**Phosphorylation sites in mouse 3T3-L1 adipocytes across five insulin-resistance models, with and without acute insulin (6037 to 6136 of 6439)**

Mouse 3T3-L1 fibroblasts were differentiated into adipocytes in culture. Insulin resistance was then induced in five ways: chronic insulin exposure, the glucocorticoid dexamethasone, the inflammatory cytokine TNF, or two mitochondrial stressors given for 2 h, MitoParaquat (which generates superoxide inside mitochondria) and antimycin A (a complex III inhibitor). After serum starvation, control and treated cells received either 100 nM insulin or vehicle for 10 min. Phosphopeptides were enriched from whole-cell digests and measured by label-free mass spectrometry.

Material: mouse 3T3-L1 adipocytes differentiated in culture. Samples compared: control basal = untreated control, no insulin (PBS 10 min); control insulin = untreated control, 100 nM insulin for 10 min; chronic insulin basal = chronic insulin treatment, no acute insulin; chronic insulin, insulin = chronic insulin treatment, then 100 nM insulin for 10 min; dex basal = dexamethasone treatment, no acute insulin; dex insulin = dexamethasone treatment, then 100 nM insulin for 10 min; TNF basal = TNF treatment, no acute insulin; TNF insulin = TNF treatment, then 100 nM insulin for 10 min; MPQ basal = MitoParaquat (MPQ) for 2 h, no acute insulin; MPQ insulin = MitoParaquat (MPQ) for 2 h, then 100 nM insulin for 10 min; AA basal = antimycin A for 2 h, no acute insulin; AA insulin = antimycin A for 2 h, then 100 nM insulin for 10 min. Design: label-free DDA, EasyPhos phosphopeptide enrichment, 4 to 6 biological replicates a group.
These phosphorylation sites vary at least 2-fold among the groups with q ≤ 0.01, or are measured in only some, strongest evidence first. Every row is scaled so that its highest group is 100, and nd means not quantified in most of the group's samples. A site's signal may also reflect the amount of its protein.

| symbol | residue | protein id | description | control basal | control insulin | chronic insulin basal | chronic insulin, insulin | dex basal | dex insulin | TNF basal | TNF insulin | MPQ basal | MPQ insulin | AA basal | AA insulin |
| --- | --- | --- | --- | --- | --- | --- | --- | --- | --- | --- | --- | --- | --- | --- | --- |
| Phldb2 | S928 | Q8K1N2 | Pleckstrin homology-like domain family B member 2 | nd | 44 | 33 | nd | nd | 74 | 53 | 100 | nd | 61 | 17 | 24 |
| Fkbp15 | S310 | Q6P9Q6 | FK506-binding protein 15 | 97 | 92 | 48 | 70 | 52 | 65 | 66 | 84 | 85 | 100 | 69 | 73 |
| Baz1a | S1416 | O88379 | Bromodomain adjacent to zinc finger domain protein 1A | 69 | 37 | 100 | nd | 46 | 35 | 85 | 35 | 75 | 69 | 27 | 41 |
| Psd3 | S1000 | Q2PFD7 | PH and SEC7 domain-containing protein 3 | 41 | 64 | 36 | nd | nd | nd | 100 | nd | 79 | 60 | 88 | 75 |
| Ep400 | S754 | Q8CHI8 | E1A-binding protein p400 | 100 | 94 | 49 | 53 | 66 | 72 | 49 | 67 | 82 | 75 | 77 | 90 |
| Ncor1 | S2350 | Q60974 | Nuclear receptor corepressor 1 | 56 | 46 | 94 | 80 | 82 | 66 | 100 | 69 | 65 | 57 | 81 | 57 |
| Zfp91 | S106 | Q62511 | E3 ubiquitin-protein ligase ZFP91 | 66 | 53 | 89 | 53 | 97 | 67 | 78 | 56 | 63 | 50 | 100 | 71 |
| Srrm1 | S713 | Q52KI8 | Serine/arginine repetitive matrix protein 1 | 43 | 46 | 53 | nd | 100 | 55 | 18 | nd | 58 | 80 | 53 | 76 |
| Eef1d | T129 | P57776 | Elongation factor 1-delta | nd | 79 | 65 | 85 | nd | 66 | 88 | nd | 17 | 100 | 100 | 44 |
| Synpo | T547 | Q8CC35 | Synaptopodin | nd | nd | nd | 49 | nd | nd | 100 | 43 | 75 | 29 | 54 | 50 |
| Atxn2l | S32 | Q7TQH0 | Ataxin-2-like protein | 45 | 36 | 63 | nd | nd | 100 | 87 | 85 | nd | 70 | nd | 88 |
| Pex1 | S1217 | Q5BL07 | Peroxisomal ATPase PEX1 | 61 | nd | 40 | 39 | 35 | 38 | 27 | 36 | nd | 100 | 39 | nd |
| Dnmbp | T616 | Q6TXD4 | Dynamin-binding protein | 100 | 76 | 59 | 71 | 49 | 77 | 80 | 59 | 93 | 75 | 64 | 60 |
| Phactr4 | S116 | Q501J7 | Phosphatase and actin regulator 4 | nd | 48 | nd | 78 | 28 | nd | 100 | 46 | 46 | 18 | 56 | 27 |
| Lmo7 | S1444 | E9PYF4 | LIM domain only 7 | 35 | nd | nd | 32 | 100 | nd | 39 | 34 | 45 | 47 | 38 | 25 |
| Osbp | Y392 | Q3B7Z2 | Oxysterol-binding protein 1 | 29 | 25 | 51 | 86 | 45 | 37 | 70 | 100 | 71 | 47 | nd | nd |
| Uba1 | S28 | Q02053 | Ubiquitin-like modifier-activating enzyme 1 | 58 | 45 | 100 | 88 | 88 | 92 | 92 | 53 | 72 | 60 | nd | 22 |
| Uchl4/Uchl3 | S133 | P58321 | Ubiquitin carboxyl-terminal hydrolase isozyme L4 | 67 | 60 | 87 | 100 | 63 | 57 | 55 | 49 | 67 | 66 | 71 | 63 |
| Als2 | T1466 | Q920R0 | Alsin | nd | 67 | 100 | 35 | 56 | 36 | 83 | 18 | nd | 84 | 55 | 69 |
| Ndel1 | S194 and/or S198 | Q9ERR1 | Nuclear distribution protein nudE-like 1 | 59 | 49 | 98 | 100 | 62 | 54 | 74 | 56 | 60 | 61 | 63 | 52 |
| Slc7a6os | S299 | Q7TPE5 | Probable RNA polymerase II nuclear localization protein SLC7A6OS | 75 | 54 | 74 | 74 | 65 | 61 | 100 | 83 | 74 | 68 | 59 | 47 |
| MGI:1917841 | S24 | Q9CYI0 | Protein Njmu-R1 | 59 | 17 | 46 | 100 | nd | 62 | nd | nd | 53 | 32 | 64 | nd |
| Mark2 | S453 | Q05512 | Serine/threonine-protein kinase MARK2 | 100 | 61 | 48 | 52 | 78 | 92 | 80 | 73 | 84 | 68 | 68 | 64 |
| Psd3 | S1003 | Q2PFD7 | PH and SEC7 domain-containing protein 3 | 97 | 44 | 65 | 100 | 15 | nd | 80 | 23 | 62 | 56 | 91 | 40 |
| Nelfa | S225 | Q8BG30 | Negative elongation factor A | nd | 93 | 70 | 69 | 69 | 100 | 55 | 71 | 65 | 79 | 47 | 61 |
| Zfp36l2 | S464 | P23949 | mRNA decay activator protein ZFP36L2 | nd | 44 | 52 | 66 | 22 | 29 | nd | 100 | nd | nd | nd | nd |
| Nrbp1 | S2 | Q99J45 | Nuclear receptor-binding protein | 61 | 68 | 62 | 66 | 52 | 63 | 100 | 94 | 41 | nd | 45 | 36 |
| Kif1c | S1089 | O35071 | Kinesin-like protein KIF1C | 69 | 75 | 53 | 50 | 69 | 56 | 62 | 70 | 69 | 59 | 100 | 97 |
| Eif3c | T194 and/or T195 | Q8R1B4 | Eukaryotic translation initiation factor 3 subunit C | nd | 50 | 62 | 30 | 18 | 22 | nd | 100 | 16 | 32 | nd | 95 |
| Zc3h13 | T375 | E9Q784 | Zinc finger CCCH domain-containing protein 13 | 43 | nd | 56 | 21 | 23 | 43 | 28 | nd | 100 | nd | 78 | nd |
| Ssh2 | S1218 | Q5SW75 | Protein phosphatase Slingshot homolog 2 | 45 | 43 | 23 | nd | 100 | 58 | nd | nd | 45 | 35 | nd | nd |
| Amotl1 | S807 | Q9D4H4 | Angiomotin-like protein 1 | 85 | 40 | 39 | 32 | nd | nd | 46 | 41 | 80 | 61 | 100 | 89 |
| Fam114a1 | S362 | Q9D281 | Protein Noxp20 | 80 | 48 | 87 | 60 | nd | nd | 96 | 100 | 78 | 82 | 84 | 88 |
| Cebpb | S180 | P28033 | CCAAT/enhancer-binding protein beta | nd | 41 | nd | 100 | 31 | nd | 19 | nd | 48 | nd | nd | nd |
| Pcm1 | T1268 | Q9R0L6 | Pericentriolar material 1 protein | nd | nd | 35 | nd | nd | 49 | 58 | nd | 100 | nd | 46 | 18 |
| Atl2 | S34 | Q6PA06 | Atlastin-2 | 61 | nd | nd | nd | nd | nd | 26 | nd | 100 | nd | 86 | nd |
| Foxc1 | S278 | Q61572 | Forkhead box protein C1 | nd | nd | 18 | 100 | nd | nd | 54 | 66 | nd | nd | 45 | 23 |
| Pdzd2 | S2469 | E9Q1M1 | PDZ domain-containing protein 2 | 100 | 47 | 28 | nd | nd | 33 | nd | 52 | 99 | 45 | 74 | 54 |
| C2cd5 | Y292 | Q7TPS5 | C2 domain-containing protein 5 | nd | 100 | nd | 33 | nd | 41 | nd | 44 | nd | 70 | nd | 26 |
| Smg1 | T3570 | Q8BKX6 | Serine/threonine-protein kinase SMG1 | 100 | 35 | 57 | nd | 53 | nd | 77 | 80 | 96 | 20 | 40 | 41 |
| Camsap2 | T839 | Q8C1B1 | Calmodulin-regulated spectrin-associated protein 2 | nd | 53 | nd | nd | nd | 100 | nd | 36 | nd | 77 | nd | 36 |
| Cabin1 | T2118 | G3X8Q1 | Calcineurin-binding protein cabin-1 | 28 | nd | 26 | nd | 57 | 62 | 100 | nd | 40 | nd | 33 | nd |
| Bltp3b | S1008 | A2RSJ4 | Bridge-like lipid transfer protein family member 3B | 60 | nd | nd | nd | 48 | nd | 100 | 65 | 56 | nd | 57 | nd |
| Cux1 | S1232 | P53564 | Homeobox protein cut-like 1 | 68 | nd | 85 | nd | 100 | nd | 78 | 29 | 50 | nd | 94 | nd |
| Rnf34 | S260 | Q99KR6 | E3 ubiquitin-protein ligase RNF34 | 49 | 87 | 51 | 48 | 81 | 100 | 53 | 77 | 49 | 93 | 63 | 76 |
| Camkk2 | S91 | Q8C078 | Calcium/calmodulin-dependent protein kinase kinase 2 | 74 | 18 | 60 | nd | 64 | nd | 100 | 64 | 71 | 63 | 45 | 34 |
| Golga4 | S29 | Q91VW5 | Golgin subfamily A member 4 | nd | nd | nd | 100 | nd | 51 | 47 | nd | nd | nd | nd | nd |
| Sik2 | T589 | Q8CFH6 | Serine/threonine-protein kinase SIK2 | nd | 89 | 60 | 50 | nd | 92 | 74 | 53 | nd | 100 | nd | 66 |
| Dhps | T4 | Q3TXU5 | Deoxyhypusine synthase | 65 | 64 | 74 | 64 | 64 | 62 | 100 | 82 | 48 | 51 | 52 | 49 |
| Tns1 | S1115 | E9Q0S6 | Tensin-1 | 56 | 88 | 33 | 41 | 53 | 100 | 27 | 58 | nd | 95 | nd | 52 |
| Znf318 | S69 and/or S71 | Q99PP2 | Zinc finger protein 318 | 86 | 67 | 85 | 85 | 100 | 75 | 62 | 48 | 88 | 72 | 93 | 70 |
| Senp7 | S427 and/or S434 | Q8BUH8 | Sentrin-specific protease 7 | nd | 40 | 31 | nd | 61 | 89 | nd | 100 | nd | nd | 46 | 68 |
| Raph1 | S218 | F2Z3U3 | Ras association (RalGDS/AF-6) and pleckstrin homology domains 1 | 48 | 34 | 100 | 97 | nd | 97 | 21 | 33 | 39 | 83 | 40 | nd |
| Cdkn1b | S10 | P46414 | Cyclin-dependent kinase inhibitor 1B | 58 | 49 | 86 | 72 | 91 | 100 | 57 | 60 | 84 | 90 | 89 | 77 |
| Synj2bp | T31 | Q9D6K5 | Synaptojanin-2-binding protein | 29 | 33 | nd | nd | nd | nd | nd | 58 | 48 | 36 | 100 | 75 |
| Srrm1 | S735 | Q52KI8 | Serine/arginine repetitive matrix protein 1 | nd | nd | nd | 54 | 51 | nd | 32 | 20 | nd | nd | 100 | nd |
| Mast2 | S1208 | Q60592 | Microtubule-associated serine/threonine-protein kinase 2 | 18 | 59 | 24 | 26 | 34 | 79 | nd | 100 | nd | 68 | nd | 44 |
| Lrrfip2 | S115 | Q91WK0 | Leucine-rich repeat flightless-interacting protein 2 | 16 | nd | 98 | 43 | 24 | 20 | 100 | nd | 17 | 29 | 46 | nd |
| Zfp37 | S251 | P17141 | Zinc finger protein 37 | 63 | 50 | 75 | 72 | 100 | 72 | 63 | 64 | 76 | 68 | 75 | 70 |
| Gfpt1 | S259 | P47856 | Glutamine--fructose-6-phosphate aminotransferase [isomerizing] 1 | 100 | 78 | 50 | 52 | 51 | 51 | 50 | 59 | 77 | 63 | 82 | 73 |
| Ncor1 | T1667 | Q60974 | Nuclear receptor corepressor 1 | 64 | 50 | 100 | 83 | nd | 78 | 67 | 58 | 80 | 66 | 72 | 58 |
| Tgoln2 | T284 | Q62314 | Trans-Golgi network integral membrane protein 2 | 26 | 86 | nd | 20 | 34 | 30 | nd | 29 | 70 | 100 | 48 | 82 |
| Scrib | S821 | Q80U72 | Protein scribble homolog | nd | 100 | nd | nd | nd | 79 | nd | 48 | nd | 78 | nd | 56 |
| Cert1 | S147 | Q9EQG9 | Ceramide transfer protein | nd | nd | 21 | nd | 36 | 51 | 27 | 53 | nd | 37 | 15 | 100 |
| Osbp | S333 and/or S336 | Q3B7Z2 | Oxysterol-binding protein 1 | 80 | 100 | 66 | 68 | 51 | 75 | 57 | 67 | 49 | 67 | 50 | 55 |
| Top2b | S1444 | Q64511 | DNA topoisomerase 2-beta | 61 | 40 | nd | 77 | nd | nd | 15 | 100 | 52 | 34 | 35 | 82 |
| Specc1l | S832 | Q2KN98 | Cytospin-A | 89 | nd | nd | 33 | 67 | 58 | nd | 91 | 100 | 83 | nd | nd |
| Ripor1 | S770 | Q68FE6 | Rho family-interacting cell polarization regulator 1 | 78 | nd | 51 | 67 | 50 | 100 | 44 | nd | 39 | 83 | 36 | 70 |
| Phf11 | S336 | A6H5X4 | PHD finger protein 11 | 27 | 23 | 40 | 49 | 100 | 39 | nd | nd | nd | 54 | 68 | 24 |
| Pwp1 | S64 | Q99LL5 | Periodic tryptophan protein 1 homolog | 65 | 58 | 100 | 56 | 57 | 23 | nd | nd | 52 | 23 | 26 | 48 |
| Mprip | T295 | P97434 | Myosin phosphatase Rho-interacting protein | nd | 100 | nd | nd | nd | 50 | nd | 54 | nd | 69 | nd | 45 |
| Nab1 | S414 | Q61122 | NGFI-A-binding protein 1 | nd | 30 | nd | nd | 53 | 43 | nd | 100 | 45 | 50 | 21 | 46 |
| Esyt1 | S953 | Q3U7R1 | Extended synaptotagmin-1 | 85 | 56 | 57 | 24 | 68 | 61 | 39 | 37 | 74 | nd | 100 | nd |
| Ankib1 | S886 | Q6ZPS6 | Ankyrin repeat and IBR domain-containing protein 1 | nd | 100 | nd | 72 | 64 | 99 | nd | 53 | nd | 78 | nd | nd |
| Phf21a | S459 | Q6ZPK0 | PHD finger protein 21A | nd | nd | nd | 100 | nd | nd | nd | nd | nd | 26 | nd | nd |
| Rsf1 | S668 | E9PWW9 | Remodeling and spacing factor 1 | 88 | 76 | 71 | 50 | 100 | 81 | 93 | 86 | 85 | 72 | 84 | 88 |
| Adhfe1 | S450 | Q8R0N6 | Hydroxyacid-oxoacid transhydrogenase, mitochondrial | 78 | 84 | 84 | 98 | 100 | 97 | 50 | 52 | 80 | 74 | 65 | 77 |
| Cep170 | T1225 | Q6A065 | Centrosomal protein of 170 kDa | nd | 25 | nd | 100 | nd | 36 | 85 | 65 | 54 | 23 | 70 | 35 |
| Meis1 | S198 | Q60954 | Homeobox protein Meis1 | 67 | 28 | 50 | 87 | nd | 47 | 75 | nd | 100 | 54 | nd | nd |
| Zc3hav1 | S553 | Q3UPF5 | Zinc finger CCCH-type antiviral protein 1 | 32 | 35 | nd | 28 | 16 | nd | 39 | 100 | 41 | 75 | nd | 51 |
| Mdc1 | S732 | Q5PSV9 | Mediator of DNA damage checkpoint protein 1 | 45 | nd | nd | nd | 100 | nd | 54 | 57 | 39 | nd | 17 | nd |
| Fbxl20 | S425 | Q9CZV8 | F-box/LRR-repeat protein 20 | nd | nd | 100 | 54 | 64 | nd | 30 | 56 | nd | nd | nd | nd |
| Ppp1r37 | T575 | Q8BKR5 | Protein phosphatase 1 regulatory subunit 37 | 24 | 100 | nd | 19 | 29 | 34 | nd | 30 | nd | 28 | 25 | 55 |
| Npm1 | S216 | Q61937 | Nucleophosmin | 58 | 61 | 43 | nd | 42 | 100 | nd | nd | nd | nd | 37 | 66 |
| Larp4 | S387 | Q8BWW4 | La-related protein 4 | 51 | nd | 98 | nd | 100 | nd | 52 | nd | 25 | nd | 48 | nd |
| Ercc5 | T576 | P35689 | DNA excision repair protein ERCC-5 | nd | 18 | 29 | 100 | nd | 28 | nd | 48 | nd | 61 | nd | nd |
| Yap1 | S352 | P46938 | Transcriptional coactivator YAP1 | nd | 60 | nd | nd | nd | 77 | nd | 98 | nd | 100 | nd | 69 |
| Zc3h6 | S454 | Q8BYK8 | Zinc finger CCCH domain-containing protein 6 | 28 | 31 | nd | 34 | 100 | nd | 28 | 43 | 60 | 37 | 61 | 48 |
| Rptor | T889 | Q8K4Q0 | Regulatory-associated protein of mTOR | 27 | 100 | nd | 46 | nd | 68 | 29 | 48 | 43 | 32 | 21 | 40 |
| Pitpnm1 | T665 | O35954 | Membrane-associated phosphatidylinositol transfer protein 1 | 78 | 55 | nd | nd | 100 | 58 | 69 | 29 | 70 | 41 | 42 | 64 |
| Map1b | T1822 | P14873 | Microtubule-associated protein 1B | 58 | 35 | nd | 60 | 38 | 100 | 49 | 33 | nd | 40 | 28 | 46 |
| Spindoc | S310 | Q05AH6 | Spindlin interactor and repressor of chromatin-binding protein | 40 | 28 | 45 | 21 | nd | 71 | nd | 100 | nd | 39 | 58 | 31 |
| Map4k4 | S847 | P97820 | Mitogen-activated protein kinase kinase kinase kinase 4 | 25 | 41 | 57 | nd | 48 | 19 | 25 | nd | 83 | 32 | 57 | 100 |
| Brd7 | S618 | O88665 | Bromodomain-containing protein 7 | 37 | nd | 23 | nd | 93 | nd | 100 | 60 | nd | nd | nd | nd |
| Eef2k | S77 | O08796 | Eukaryotic elongation factor 2 kinase | 39 | 58 | nd | nd | nd | 52 | nd | 16 | 63 | 46 | nd | 100 |
| Akt1s1 | T73 | Q9D1F4 | Proline-rich AKT1 substrate 1 | 61 | 52 | 100 | 98 | 58 | 55 | nd | 72 | 72 | 79 | 83 | 69 |
| Hexim1 | S98 | Q8R409 | Protein HEXIM1 | 19 | nd | 100 | 70 | 44 | nd | 20 | nd | 56 | 45 | 51 | 22 |
| Trip10 | S509 | Q8CJ53 | Cdc42-interacting protein 4 | nd | nd | 57 | nd | 69 | 100 | nd | 66 | nd | nd | nd | 27 |
| Sh3pxd2a | T819 | O89032 | SH3 and PX domain-containing protein 2A | 100 | 53 | 66 | 72 | nd | nd | 99 | 40 | nd | 78 | 41 | 39 |
| Tiam1 | S358 | Q60610 | Rho guanine nucleotide exchange factor TIAM1 | 42 | 22 | 46 | nd | nd | 22 | nd | 100 | 33 | 22 | nd | 47 |